**Escherichia coli proteome under isoleucine mistranslation with valine or norvaline, with and without ClpB (rows 1–230 of 460)**

Isoleucyl-tRNA synthetase (IleRS) normally edits away valine and the non-standard amino acid norvaline when they are wrongly activated in place of isoleucine. In E. coli strains carrying an editing-deficient IleRS, adding valine or norvaline to the medium causes widespread substitution of isoleucine in newly made proteins. Strains with wild-type or editing-deficient IleRS were grown with no added amino acid, with valine or with norvaline. Some strains also lacked ClpB, the chaperone that disaggregates proteins; every wild-type IleRS strain here carries that deletion.

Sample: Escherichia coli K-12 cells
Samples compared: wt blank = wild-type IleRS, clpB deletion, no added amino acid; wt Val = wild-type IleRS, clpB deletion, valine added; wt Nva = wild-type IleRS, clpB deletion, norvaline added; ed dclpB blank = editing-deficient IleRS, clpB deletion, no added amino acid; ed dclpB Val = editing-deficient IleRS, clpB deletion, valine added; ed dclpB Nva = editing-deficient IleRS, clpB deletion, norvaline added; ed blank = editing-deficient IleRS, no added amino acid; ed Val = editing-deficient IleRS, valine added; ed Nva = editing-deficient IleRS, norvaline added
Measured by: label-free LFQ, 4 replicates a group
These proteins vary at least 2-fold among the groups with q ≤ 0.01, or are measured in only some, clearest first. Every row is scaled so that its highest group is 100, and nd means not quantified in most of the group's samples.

| gene name | wt blank | wt Val | wt Nva | ed dclpB blank | ed dclpB Val | ed dclpB Nva | ed blank | ed Val | ed Nva |
| --- | --- | --- | --- | --- | --- | --- | --- | --- | --- |
| puuC | 18 | 21 | 100 | 25 | 3 | 5 | 20 | 1 | 4 |
| metAS | 17 | 17 | 100 | 16 | 9 | 63 | 18 | 9 | 70 |
| mdtF | 70 | 100 | 67 | 25 | 2 | 3 | 41 | 5 | 4 |
| metB | 18 | 18 | 100 | 18 | 16 | 78 | 18 | 15 | 77 |
| gadB | 73 | 100 | 74 | 32 | 7 | 8 | 50 | 13 | 14 |
| fiu | 100 | 72 | 57 | 52 | 9 | 8 | 62 | 9 | 9 |
| htpG | 16 | 15 | 21 | 25 | 100 | 87 | 18 | 82 | 71 |
| gatZ | 58 | 37 | 100 | 64 | 6 | 14 | 61 | 9 | 18 |
| slp | 76 | 95 | 100 | 40 | 11 | 10 | 57 | 18 | 17 |
| dnaJ | 16 | 16 | 19 | 23 | 100 | 87 | 19 | 89 | 81 |
| livJ | 99 | 59 | 19 | 84 | 41 | 11 | 100 | 45 | 15 |
| gadC | 82 | 100 | 73 | 34 | 11 | 11 | 54 | 18 | 18 |
| dnaK | 19 | 18 | 24 | 26 | 100 | 95 | 18 | 70 | 75 |
| mutM | 12 | 11 | 10 | 15 | 100 | 56 | 14 | 84 | 53 |
| sdaC | 12 | 6 | 27 | 11 | 34 | 100 | 10 | 18 | 88 |
| ilvH | 100 | 87 | 44 | 88 | 46 | 18 | 99 | 52 | 26 |
| kbl | 19 | 25 | 63 | 20 | 33 | 100 | 17 | 28 | 96 |
| ybiX | 100 | 81 | 63 | 53 | 7 | 5 | 69 | 8 | 7 |
| entC | 100 | 77 | 68 | 56 | 11 | 9 | 72 | 12 | 9 |
| metR | 21 | 22 | 100 | 22 | 16 | 49 | 22 | 18 | 65 |
| metE | 51 | 50 | 100 | 46 | 17 | 35 | 50 | 18 | 39 |
| eco | 12 | 25 | 83 | 17 | 34 | 100 | 16 | 31 | 98 |
| bioB | 13 | 13 | 33 | 18 | 37 | 88 | 15 | 42 | 100 |
| nrdE | 100 | 76 | 50 | 50 | 3 | nd | 74 | 6 | 3 |
| ibpA | 11 | 11 | 13 | 29 | 100 | 49 | 19 | 77 | 52 |
| mdtE | 75 | 100 | 77 | 33 | 6 | 5 | 46 | 10 | 9 |
| hdeD | 78 | 100 | 59 | 35 | 5 | 5 | 55 | 14 | 11 |
| dadA | 19 | 45 | 95 | 23 | 43 | 100 | 20 | 42 | 99 |
| groEL | 22 | 22 | 28 | 28 | 100 | 93 | 23 | 89 | 91 |
| oppF | 21 | 29 | 80 | 25 | 27 | 100 | 19 | 23 | 93 |
| entB | 100 | 83 | 64 | 57 | 11 | 11 | 70 | 15 | 13 |
| gadA | 78 | 100 | 72 | 29 | 9 | 9 | 46 | 15 | 14 |
| fxsA | 8 | 7 | 8 | 14 | 100 | 85 | 10 | 62 | 52 |
| puuE | 26 | 29 | 100 | 30 | 6 | 12 | 26 | 5 | 12 |
| ycjX | 22 | 22 | 25 | 32 | 100 | 95 | 25 | 80 | 82 |
| hslO | 22 | 19 | 24 | 25 | 100 | 83 | 24 | 87 | 76 |
| fepA | 100 | 70 | 73 | 57 | 15 | 15 | 65 | 14 | 14 |
| ilvI | 96 | 89 | 46 | 89 | 53 | 23 | 100 | 55 | 27 |
| oppA | 25 | 34 | 86 | 28 | 33 | 100 | 21 | 30 | 100 |
| oppD | 19 | 26 | 65 | 30 | 38 | 100 | 19 | 26 | 80 |
| puuR | 33 | 33 | 100 | 34 | 13 | 20 | 32 | 12 | 21 |
| ydcI | 98 | 95 | 60 | 90 | 10 | 12 | 100 | 11 | 12 |
| metC | 26 | 26 | 100 | 28 | 27 | 81 | 26 | 27 | 85 |
| entF | 100 | 78 | 65 | 56 | 16 | 16 | 72 | 19 | 19 |
| hcxA | 22 | 19 | 100 | 22 | 21 | 64 | 23 | 20 | 68 |
| hslV | 24 | 21 | 23 | 25 | 100 | 87 | 23 | 89 | 80 |
| metL | 31 | 30 | 100 | 31 | 30 | 95 | 31 | 27 | 90 |
| oppC | 20 | 26 | 78 | 26 | 36 | 100 | 17 | 28 | 100 |
| yegR | 11 | nd | 16 | 20 | 90 | 26 | 18 | 100 | 26 |
| betB | 21 | 24 | 23 | 31 | 100 | 67 | 23 | 77 | 47 |
| metF | 35 | 38 | 100 | 36 | 27 | 76 | 36 | 24 | 78 |
| lon | 29 | 27 | 28 | 32 | 100 | 85 | 29 | 86 | 79 |
| efeB | 100 | 95 | 81 | 79 | 23 | 21 | 90 | 25 | 18 |
| ybdL | 21 | 21 | 100 | 22 | 27 | 85 | 22 | 23 | 79 |
| ymgG | 16 | 14 | 20 | 24 | 100 | 75 | 25 | 92 | 64 |
| entE | 100 | 77 | 55 | 57 | 14 | 15 | 73 | 17 | 14 |
| nrdD | 29 | 30 | 23 | 27 | 83 | 89 | 33 | 100 | 82 |
| bioD1 | 24 | 23 | 42 | 26 | 52 | 99 | 22 | 45 | 100 |
| gatY | 53 | 36 | 100 | 67 | 14 | 29 | 52 | 13 | 35 |
| groES | 19 | 19 | 26 | 27 | 100 | 88 | 18 | 82 | 84 |
| aroF | 100 | 68 | 51 | 63 | 11 | 13 | 78 | 19 | 18 |
| nanA | 25 | 22 | 17 | 60 | 100 | 98 | 36 | 52 | 41 |
| ycjF | 19 | 19 | 21 | 23 | 100 | 72 | 16 | 82 | 62 |
| yddB | 48 | 43 | 100 | 36 | 15 | 47 | 38 | 16 | 47 |
| glgP | 100 | 97 | 96 | 91 | 29 | 34 | 97 | 32 | 37 |
| hiuH | nd | nd | 3 | 3 | 100 | 4 | 3 | 47 | 4 |
| betT | 16 | 18 | 19 | 29 | 100 | 55 | 18 | 83 | 43 |
| rspB | 8 | 7 | 5 | 100 | 86 | 91 | 28 | 35 | 30 |
| hdeB | 74 | 100 | 52 | 30 | 8 | 7 | 53 | 12 | 11 |
| lysU | 26 | 26 | 54 | 24 | 30 | 100 | 27 | 29 | 83 |
| glsA1 | 94 | 100 | 89 | 42 | nd | nd | 71 | 12 | nd |
| fadE | 30 | 31 | 21 | 33 | 100 | 63 | 31 | 73 | 46 |
| puuB | 13 | 20 | 100 | 28 | 4 | 8 | 22 | nd | 5 |
| mmuP | 18 | 14 | 98 | 23 | 20 | 98 | 21 | 13 | 100 |
| pqqL | 55 | 44 | 100 | 38 | 19 | 43 | 40 | 20 | 44 |
| alaA | 100 | 75 | 81 | 95 | 19 | 38 | 95 | 21 | 42 |
| metH | 53 | 51 | 100 | 58 | 21 | 40 | 61 | 25 | 49 |
| gatD | 90 | 54 | 100 | 89 | 15 | 32 | 99 | 26 | 36 |
| cirA | 100 | 65 | 87 | 51 | 14 | 13 | 60 | 14 | 13 |
| oppB | 21 | 28 | 87 | 28 | 32 | 96 | 20 | 28 | 100 |
| dapB | 88 | 82 | 51 | 85 | 52 | 27 | 100 | 59 | 29 |
| glf | 83 | 79 | 100 | 90 | 25 | 31 | 81 | 29 | 34 |
| grpE | 27 | 22 | 29 | 34 | 100 | 67 | 27 | 90 | 75 |
| hslU | 35 | 35 | 41 | 38 | 94 | 100 | 35 | 82 | 94 |
| entA | 100 | 86 | 66 | 61 | 20 | 18 | 68 | 23 | 20 |
| gltB | 99 | 91 | 59 | 95 | 60 | 34 | 100 | 60 | 34 |
| metN | 32 | 33 | 93 | 33 | 35 | 100 | 32 | 36 | 96 |
| yjbJ | 30 | 39 | 49 | 22 | 44 | 100 | 22 | 46 | 86 |
| gltP | 19 | 17 | 18 | 22 | 96 | 92 | 23 | 80 | 100 |
| lysC | 95 | 88 | 91 | 94 | 51 | 30 | 100 | 65 | 41 |
| livG | 97 | 100 | 26 | 76 | 64 | 20 | 88 | 68 | 26 |
| rstA | 100 | 92 | 98 | 87 | 27 | 25 | 90 | 43 | 35 |
| aldA | 93 | 81 | 82 | 87 | 28 | 28 | 100 | 30 | 30 |
| bisC | 48 | 48 | 100 | 40 | 25 | 34 | 46 | 26 | 43 |
| puuD | 9 | 12 | 100 | 13 | nd | 24 | 12 | nd | 13 |
| malM | 80 | 60 | 48 | 85 | 16 | 24 | 100 | 20 | 24 |
| livK | 95 | 100 | 29 | 79 | 75 | 26 | 88 | 68 | 29 |
| sthA | 61 | 66 | 100 | 52 | 31 | 38 | 53 | 34 | 41 |
| ybdZ | 100 | 71 | 67 | 60 | 9 | nd | 70 | nd | 10 |
| metI | 24 | 32 | 60 | 30 | 24 | 100 | 28 | 24 | 86 |
| cnoX | 35 | 34 | 37 | 42 | 100 | 98 | 36 | 86 | 85 |
| tdh | 33 | 40 | 61 | 31 | 47 | 100 | 33 | 46 | 95 |
| dadX | 31 | 53 | 94 | 33 | 41 | 100 | 29 | 37 | 82 |
| aas | 86 | 89 | 88 | 94 | 53 | 28 | 100 | 52 | 33 |
| ybfA | 13 | 14 | 10 | 17 | 100 | 69 | 18 | 69 | 44 |
| ilvC | 59 | 30 | 100 | 56 | 34 | 86 | 64 | 35 | 96 |
| cat | 21 | 18 | 22 | 93 | 100 | 86 | nd | nd | nd |
| argA | 73 | 74 | 100 | 67 | 28 | 36 | 72 | 33 | 41 |
| treC | 16 | 20 | nd | 22 | 100 | 53 | 25 | 95 | 49 |
| yqhD | 36 | 34 | 38 | 38 | 67 | 100 | 36 | 66 | 100 |
| glgC | 98 | 94 | 100 | 92 | 39 | 38 | 97 | 41 | 43 |
| pntA | 86 | 62 | 41 | 91 | 57 | 34 | 100 | 58 | 34 |
| yfdX | nd | nd | 15 | 23 | 83 | 14 | 16 | 100 | 22 |
| gdhA | 100 | 86 | 56 | 98 | 60 | 33 | 97 | 62 | 34 |
| hslJ | 30 | 32 | 34 | 36 | 94 | 100 | 35 | 86 | 71 |
| mgtA | 52 | 46 | 78 | 50 | 30 | 98 | 40 | 28 | 100 |
| bioF | 21 | 25 | 52 | 22 | 36 | 100 | 33 | 39 | 94 |
| rimO | 100 | 98 | 87 | 94 | 34 | 19 | 89 | 40 | 26 |
| puuA | 21 | 22 | 100 | 30 | 5 | 16 | 22 | 6 | 15 |
| aidB | 89 | 100 | 69 | 59 | 48 | 35 | 68 | 39 | 28 |
| epmB | 85 | 78 | 64 | 73 | 26 | nd | 100 | 25 | 20 |
| gltD | 100 | 89 | 57 | 93 | 59 | 30 | 93 | 57 | 34 |
| fadR | 100 | 100 | 99 | 91 | 28 | 41 | 96 | 43 | 53 |
| uxuB | 24 | 21 | 20 | 71 | 100 | 100 | 43 | 53 | 51 |
| cysP | 42 | 44 | 45 | 43 | 99 | 95 | 44 | 100 | 95 |
| sdaA | 25 | 29 | 60 | 23 | 42 | 100 | 24 | 41 | 96 |
| csgG | 44 | 52 | 23 | 41 | 41 | 100 | 40 | 38 | 70 |
| ybeD | 31 | 29 | 30 | 28 | 95 | 100 | 33 | 96 | 88 |
| evgS | 77 | 77 | 100 | 86 | 44 | 30 | 89 | 48 | 33 |
| avtA | 96 | 88 | 44 | 94 | 64 | 35 | 100 | 70 | 37 |
| katE | 84 | 100 | 83 | 79 | 54 | 33 | 85 | 54 | 28 |
| lamB | 83 | 70 | 65 | 100 | 21 | 36 | 98 | 28 | 34 |
| cfa | 92 | 100 | 74 | 76 | 39 | 34 | 82 | 36 | 32 |
| plaP | 86 | 80 | 58 | 88 | 61 | 26 | 100 | 68 | 35 |
| mmuM | 28 | 29 | 100 | 30 | 27 | 81 | 28 | 27 | 86 |
| pflA | 35 | 41 | 41 | 40 | 89 | 100 | 38 | 83 | 99 |
| evgA | 74 | 66 | 100 | 76 | 34 | 27 | 85 | 37 | 36 |
| amyA | 90 | 100 | 81 | 79 | 31 | 48 | 91 | 33 | 45 |
| pyrD | 99 | 100 | 75 | 89 | 44 | 38 | 86 | 48 | 45 |
| lipA | 32 | 38 | 46 | 45 | 60 | 91 | 36 | 61 | 100 |
| appA | 78 | 100 | 57 | 46 | 29 | 28 | 63 | 31 | 27 |
| ilvB | 29 | 33 | 67 | 35 | 60 | 100 | 45 | 68 | 100 |
| metK | 33 | 35 | 65 | 33 | 52 | 100 | 33 | 46 | 75 |
| cysA | 32 | 33 | 38 | 35 | 98 | 90 | 34 | 100 | 91 |
| yebV | 88 | 100 | 70 | 65 | 16 | 21 | 69 | 15 | 30 |
| rbbA | 80 | 71 | 100 | 89 | 54 | 35 | 90 | 53 | 42 |
| gcd | 94 | 100 | 71 | 81 | 52 | 39 | 80 | 51 | 37 |
| rspA | 6 | 9 | nd | 87 | 100 | 97 | 55 | 84 | 59 |
| plsX | 98 | 93 | 100 | 90 | 38 | 47 | 90 | 38 | 45 |
| metQ | 43 | 41 | 88 | 46 | 53 | 91 | 40 | 47 | 100 |
| glgX | 85 | 89 | 100 | 79 | 37 | 39 | 86 | 43 | 41 |
| rbsA | 46 | 45 | 46 | 39 | 68 | 89 | 46 | 83 | 100 |
| ybhG | 36 | 39 | 40 | 46 | 100 | 85 | 41 | 81 | 64 |
| gatA | 58 | 44 | 100 | 65 | 17 | 27 | 57 | 20 | 41 |
| cysH | 32 | 34 | 35 | 37 | 87 | 100 | 39 | 85 | 85 |
| rlhA | 67 | 77 | 68 | 100 | 25 | 21 | 85 | 27 | 15 |
| ybeZ | 44 | 42 | 46 | 45 | 100 | 85 | 47 | 96 | 90 |
| cdd | 34 | 38 | 29 | 36 | 65 | 100 | 34 | 57 | 72 |
| malE | 77 | 62 | 62 | 87 | 24 | 47 | 100 | 29 | 44 |
| fepC | 96 | 100 | 93 | 79 | 20 | 25 | 90 | 19 | 21 |
| clpA | 41 | 44 | 35 | 45 | 99 | 100 | 46 | 94 | 87 |
| rlmE | 36 | 38 | 43 | 39 | 100 | 87 | 40 | 84 | 75 |
| ybcL | 21 | 18 | nd | nd | 89 | 100 | 17 | 65 | 71 |
| gatC | 66 | 55 | 100 | 67 | 26 | 47 | 73 | 39 | 64 |
| rfbC | 89 | 87 | 89 | 100 | 41 | 35 | 93 | 42 | 35 |
| yciW | 86 | 82 | 100 | 100 | 92 | 46 | 84 | 84 | 30 |
| treF | 90 | 100 | 51 | 87 | 29 | 35 | 89 | 41 | 26 |
| rbsB | 52 | 52 | 55 | 41 | 71 | 91 | 48 | 76 | 100 |
| sufB | 100 | 90 | 75 | 68 | 44 | 35 | 83 | 50 | 34 |
| patD | 98 | 100 | 82 | 88 | 41 | 37 | 83 | 27 | 31 |
| ileS | 47 | 47 | 47 | 79 | 99 | 100 | 83 | 94 | 97 |
| ybjX | 100 | 85 | 77 | 87 | 26 | 32 | 81 | 29 | 35 |
| ggt | 97 | 100 | 70 | 95 | 37 | 38 | 91 | 37 | 33 |
| sodC | 40 | 48 | 29 | 34 | 85 | 100 | 36 | 81 | 69 |
| malP | 91 | 88 | 83 | 88 | 35 | 55 | 100 | 40 | 53 |
| livF | 100 | 99 | 39 | 89 | 75 | 30 | 86 | 74 | 37 |
| potG | 94 | 100 | 70 | 86 | 69 | 37 | 88 | 68 | 37 |
| yjjU | 85 | 100 | 75 | 72 | 39 | 35 | 67 | 36 | 30 |
| proX | 37 | 36 | 42 | 43 | 100 | 56 | 43 | 98 | 52 |
| waaJ | 90 | 92 | 69 | 85 | 34 | 30 | 100 | 40 | 34 |
| fhuE | 100 | 89 | 87 | 65 | 31 | 36 | 64 | 29 | 33 |
| mrr | 94 | 90 | 93 | 100 | 39 | 40 | 100 | 50 | 52 |
| dnaB | 100 | 98 | 97 | 94 | 42 | 42 | 100 | 53 | 50 |
| rclA | 91 | 100 | 71 | 78 | 33 | 30 | 84 | 36 | 35 |
| yfdH | 100 | 92 | 99 | 97 | 50 | 43 | 100 | 47 | 43 |
| msrP | 39 | 45 | 35 | 34 | 100 | 51 | 40 | 91 | 48 |
| epd | 96 | 88 | 85 | 100 | 40 | 43 | 97 | 43 | 42 |
| mdoB | 100 | 91 | 92 | 95 | 48 | 40 | 96 | 51 | 51 |
| codB | 100 | 98 | 76 | 98 | 50 | 34 | 73 | 51 | 47 |
| yfcF | 47 | 50 | 100 | 45 | 36 | 65 | 45 | 37 | 69 |
| acnB | 81 | 74 | 100 | 89 | 51 | 39 | 79 | 48 | 44 |
| ilvN | nd | 17 | 41 | nd | 34 | 99 | 18 | 36 | 100 |
| alsB | 33 | 36 | 32 | 41 | 57 | 89 | 42 | 46 | 100 |
| tyrA | 98 | 100 | 95 | 54 | 36 | 38 | 74 | 64 | 60 |
| ackA | 39 | 44 | 38 | 46 | 79 | 100 | 48 | 73 | 89 |
| malQ | 87 | 87 | 75 | 90 | 43 | 44 | 100 | 45 | 46 |
| bioA | 44 | 46 | 66 | 41 | 52 | 100 | 41 | 59 | 100 |
| ydeI | 42 | 51 | 39 | 35 | 100 | 84 | 36 | 95 | 69 |
| yceB | 47 | 50 | 62 | 52 | 93 | 100 | 49 | 86 | 93 |
| hfq | 44 | 40 | 43 | 52 | 100 | 77 | 53 | 92 | 75 |
| hisF | 41 | 46 | 81 | 44 | 61 | 99 | 41 | 56 | 100 |
| nadB | 77 | 75 | 100 | 60 | 42 | 48 | 71 | 42 | 49 |
| sucD | 94 | 80 | 99 | 100 | 46 | 43 | 97 | 50 | 50 |
| pntB | 92 | 68 | 43 | 94 | 62 | 40 | 100 | 66 | 42 |
| hisB | 40 | 40 | 73 | 41 | 50 | 100 | 39 | 55 | 95 |
| artI | 37 | 45 | 71 | 40 | 51 | 89 | 32 | 53 | 100 |
| asnA | 42 | 76 | 100 | 35 | 82 | 72 | 46 | 84 | 79 |
| crl | 47 | 45 | 66 | 53 | 100 | 95 | 56 | 97 | 100 |
| ymgD | 14 | 11 | 19 | 17 | 100 | 58 | 24 | 61 | 62 |
| ppx | 94 | 96 | 100 | 89 | 62 | 43 | 89 | 68 | 55 |
| hisJ | 44 | 47 | 81 | 44 | 62 | 100 | 47 | 60 | 95 |
| hisC | 43 | 40 | 68 | 41 | 50 | 86 | 43 | 53 | 100 |
| hisG | 40 | 39 | 73 | 42 | 50 | 100 | 44 | 51 | 97 |
| pstS | 46 | 50 | 45 | 51 | 100 | 75 | 46 | 88 | 68 |
| ascG | 77 | 73 | 100 | 82 | 33 | 42 | 99 | 34 | 44 |
| fimC | 72 | 87 | 100 | 96 | 51 | 32 | 90 | 61 | 39 |
| slyB | 32 | 27 | 37 | 37 | 55 | 100 | 39 | 48 | 77 |
| hsdS | 91 | 86 | 86 | 94 | 58 | 45 | 100 | 62 | 45 |
| zntA | 44 | 41 | 41 | 45 | 94 | 100 | 40 | 80 | 91 |
| emtA | 93 | 89 | 83 | 100 | 43 | 50 | 99 | 52 | 50 |
| sucC | 95 | 83 | 100 | 97 | 48 | 45 | 97 | 52 | 52 |
| panZ | 30 | nd | 73 | 36 | 43 | 100 | 34 | 38 | 87 |
| ispH | 47 | 44 | 44 | 87 | 94 | 81 | 91 | 100 | 93 |
| thyA | 100 | 93 | 94 | 94 | 57 | 57 | 99 | 45 | 53 |
| sufD | 100 | 97 | 81 | 72 | 51 | 42 | 92 | 59 | 38 |
| pepP | 99 | 100 | 85 | 84 | 47 | 58 | 92 | 54 | 60 |
| ldhA | 38 | 37 | 37 | 38 | 100 | 94 | 39 | 83 | 91 |
| lysP | 72 | 80 | 65 | 100 | 99 | 22 | 78 | 88 | 29 |
| speC | 93 | 94 | 55 | 100 | 62 | 45 | 93 | 57 | 35 |
| rfbA | 94 | 86 | 100 | 99 | 57 | 49 | 93 | 58 | 55 |

The chaperones DnaK, DnaJ, GroEL, HtpG and IbpA are highest in editing-deficient cells given valine or norvaline, as expected if mistranslated proteins misfold and trigger the heat-shock response. The Leu/Ile/Val-binding protein LivJ and the acetolactate synthase subunit IlvH fall when valine or especially norvaline is added. Acid-resistance proteins (GadB, GadC, HdeD, MdtE/MdtF) and enterobactin-related proteins (EntB, EntC, Fiu) are much lower in the mistranslating groups than in the other groups, and methionine-pathway proteins (MetA, MetB, MetR, MetE) are highest in wild-type IleRS cells given norvaline.